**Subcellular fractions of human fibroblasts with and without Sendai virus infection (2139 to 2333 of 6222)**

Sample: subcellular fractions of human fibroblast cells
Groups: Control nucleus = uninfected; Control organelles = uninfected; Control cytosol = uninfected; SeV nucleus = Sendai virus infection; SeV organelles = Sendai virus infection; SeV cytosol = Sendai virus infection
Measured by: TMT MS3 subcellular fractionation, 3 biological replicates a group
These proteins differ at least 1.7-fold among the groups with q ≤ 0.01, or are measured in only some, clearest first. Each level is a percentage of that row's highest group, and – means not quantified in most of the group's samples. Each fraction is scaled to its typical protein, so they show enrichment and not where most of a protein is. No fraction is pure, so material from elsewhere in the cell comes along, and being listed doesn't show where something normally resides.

gene,Control nucleus,Control organelles,Control cytosol,SeV nucleus,SeV organelles,SeV cytosol
ATG101,20,27,98,21,28,100
BRD2,98,15,21,100,15,23
PGGT1B,13,16,100,12,18,95
COX6A1,99,100,12,92,77,15
TEAD3,100,22,33,99,21,31
VCPIP1,29,23,100,30,25,92
TLE4,100,27,96,90,27,94
SEC62,85,100,19,68,89,19
KIN,96,31,19,100,24,20
SYF2,91,20,35,100,19,29
MRPL40,75,96,22,68,100,19
MDH2,79,100,29,72,92,26
TOX4,100,26,30,100,24,30
EIF5A,24,31,94,25,35,100
ATP6V1E1,22,45,90,22,46,100
HADHA,90,100,24,82,91,23
PWP1,100,27,86,83,21,92
LAMP2,32,96,23,31,100,23
LMF2,76,97,21,77,100,23
TTPAL,23,43,92,22,46,100
RPRD1B,100,18,74,93,18,90
TFIP11,100,26,45,95,24,51
SURF4,52,100,22,50,100,20
MYL6,51,23,93,50,28,100
SPCS1,83,65,15,100,62,13
NEPRO,91,24,22,100,17,18
ATP7A,36,100,17,37,94,16
CIR1,95,25,18,100,19,13
ATP5PB,81,100,13,82,89,19
MRPS10,72,100,19,78,87,17
TAF6,88,23,34,100,21,33
SETD2,95,23,30,100,22,29
METTL2B,14,25,100,17,29,93
RNF113A,31,15,100,28,14,92
GPATCH8,92,21,43,100,16,40
MYO1B,65,100,27,62,94,29
PEAR1,56,100,14,60,85,16
TRIO,27,54,100,28,54,96
ATP13A1,97,100,22,98,100,19
CD9,32,100,11,30,90,10
KDM3B,92,23,65,100,24,70
ABCB6,35,100,17,32,99,15
PPP6R2,12,20,92,12,20,100
ADGRE5,56,100,23,58,95,22
APBB1IP,22,39,99,23,38,100
ILF2,96,34,22,100,27,21
PIAS1,82,15,18,100,16,18
SNTB1,90,86,21,100,83,22
DDA1,99,16,47,100,16,51
KDM1A,96,18,31,100,18,31
GJA1,80,100,18,72,86,17
LSM7,75,27,100,80,25,95
RAB3GAP2,25,44,99,28,46,100
WDR18,100,24,28,99,21,24
PPP1R8,100,19,43,99,18,47
HTATSF1,93,20,56,100,19,56
CTBP2,100,22,99,90,21,99
BUB1B,21,29,99,22,32,100
PPP1R21,34,89,22,31,100,22
IFNGR1,41,92,22,46,100,21
CDKN2AIP,100,22,18,94,23,18
UTP15,85,24,20,100,22,19
RNF126,20,11,100,20,13,71
MAK16,100,27,22,90,20,19
HOOK3,24,46,92,23,44,100
NECTIN2,65,96,22,84,100,20
SYNE3,100,26,21,93,24,19
DLST,71,100,23,64,86,24
ST3GAL4,44,90,15,41,100,13
WASHC3,23,62,100,22,69,94
CYB5R3,79,100,28,74,94,26
PRKCE,21,31,100,21,36,99
TNFAIP3,20,27,53,79,100,89
NCOA5,100,22,23,96,19,20
ALAS1,67,86,23,69,100,25
LAMTOR1,45,100,13,43,99,14
CDK5,20,30,90,21,32,100
LCOR,100,28,14,95,26,13
ARFRP1,33,100,23,34,91,22
ALKBH8,15,22,91,15,27,100
MOGS,83,100,23,86,94,24
NACC1,100,22,58,87,20,55
SMC5,100,28,26,97,24,25
PHF10,100,18,32,87,18,31
URB1,90,29,14,100,19,13
FKBP8,69,100,21,65,96,20
ORC4,92,33,20,100,25,21
IPO8,18,32,80,16,32,100
PLGRKT,68,73,10,66,100,9
EPG5,29,54,100,26,53,99
SPPL2A,70,97,15,84,100,9
INTS3,96,23,31,100,23,28
KIF3B,19,29,100,24,30,92
PRKACB,26,28,98,26,28,100
CNN1,100,40,25,99,51,21
LUC7L3,89,22,25,100,20,21
SERPINE2,33,74,22,32,100,29
B3GALT6,41,100,20,43,94,16
GGH,34,100,21,29,81,25
CENPC,94,24,18,100,23,17
GNAS,51,100,25,44,92,25
ZNF460,100,16,27,86,15,27
SLTM,97,25,20,100,24,18
DDRGK1,84,95,26,77,100,25
KRR1,76,24,18,100,19,18
CCDC88A,22,42,93,22,49,100
HAT1,43,16,99,36,18,100
EMC1,85,100,25,85,98,22
SNW1,94,25,25,100,19,25
SNTB2,100,98,27,97,96,29
RSBN1L,85,32,21,100,31,18
WDR12,93,23,53,100,19,53
ERLIN1,78,99,22,72,100,21
RSPRY1,51,100,18,51,88,19
DTX3L,28,52,24,52,100,35
CNN3,69,24,97,68,30,100
NDUFA12,93,100,18,84,82,20
MED10,94,23,30,100,18,23
PHACTR4,25,41,91,31,53,100
TBC1D2,27,44,100,26,48,98
WDR55,100,20,80,99,22,89
CYP51A1,78,99,24,79,100,24
PHRF1,100,17,19,84,16,16
WTAP,97,24,33,100,21,41
NUP37,66,22,98,67,20,100
DAXX,100,19,25,96,20,25
SUPT4H1,91,23,64,100,21,78
AXL,54,100,26,54,90,26
HPF1,64,24,100,61,24,100
ZNF281,100,22,18,96,21,16
LRSAM1,19,40,95,21,40,100
ASPSCR1,25,22,100,26,24,89
CPSF3,93,26,34,100,18,32
CMC4,74,100,21,74,90,20
SDC1,77,100,19,66,92,18
UFM1,23,37,85,23,35,100
PPIB,80,100,27,82,98,24
SORT1,29,100,28,24,85,23
MTHFD2,74,100,25,70,93,27
NUSAP1,71,28,20,100,24,16
XPC,100,22,18,90,19,17
SF1,100,23,30,95,24,29
IFIT5,17,26,76,26,39,100
UQCRC1,98,96,20,100,91,17
ALG5,86,92,22,86,100,28
PLXNB2,67,100,25,70,99,24
DDX23,100,24,22,100,18,19
SCYL1,26,43,100,27,43,96
PBX2,100,15,19,89,15,23
MMP14,52,100,25,55,94,24
MTX2,100,87,19,97,83,17
HDAC1,100,22,42,98,20,43
ANO10,68,100,17,69,98,17
SUN1,94,31,19,100,28,21
PPIL1,45,19,100,48,17,89
ZFYVE21,40,100,17,38,94,17
RIN1,26,46,100,25,46,91
TMX1,84,100,18,89,99,22
GCLM,11,18,90,11,18,100
FGFR1,52,91,19,54,100,18
SQLE,81,100,25,83,93,23
AFG2B,25,54,100,25,55,98
RNF31,21,26,100,28,29,94
THOC3,79,27,96,78,24,100
GNAI2,56,94,26,52,100,26
PRP4K,79,30,20,100,21,15
UBE3A,36,23,89,34,25,100
GTF3C6,91,20,90,91,18,100
ACTR6,100,21,50,98,18,46
PHLDA1,64,100,20,68,87,20
PCF11,100,26,20,99,19,18
CTNNBL1,100,23,36,98,20,30
SUFU,21,28,100,22,27,95
DDX52,100,22,14,93,18,10
SERGEF,13,15,95,12,14,100
ZC3H11A,100,25,31,92,22,27
INCENP,77,27,14,100,19,13
AIP,25,25,100,25,27,94
CIC,100,20,36,91,21,34
NUS1,71,100,20,70,97,29
CDH13,47,100,20,47,96,19
HRAS,57,95,22,53,100,20
KIRREL1,70,87,22,77,100,21
MRPL51,80,100,22,70,96,20
CTBP1,96,27,94,87,27,100
PRKCD,18,38,84,17,38,100
CCDC80,21,100,38,22,95,41
ECE1,41,94,26,42,100,25
TRAF2,18,26,100,24,27,52
HEATR1,100,35,29,97,32,27
STX8,40,100,19,39,93,19
CWC27,87,24,96,75,25,100
DYSF,56,93,17,44,100,16
RUFY2,29,75,100,27,82,100
DLD,77,100,28,73,94,28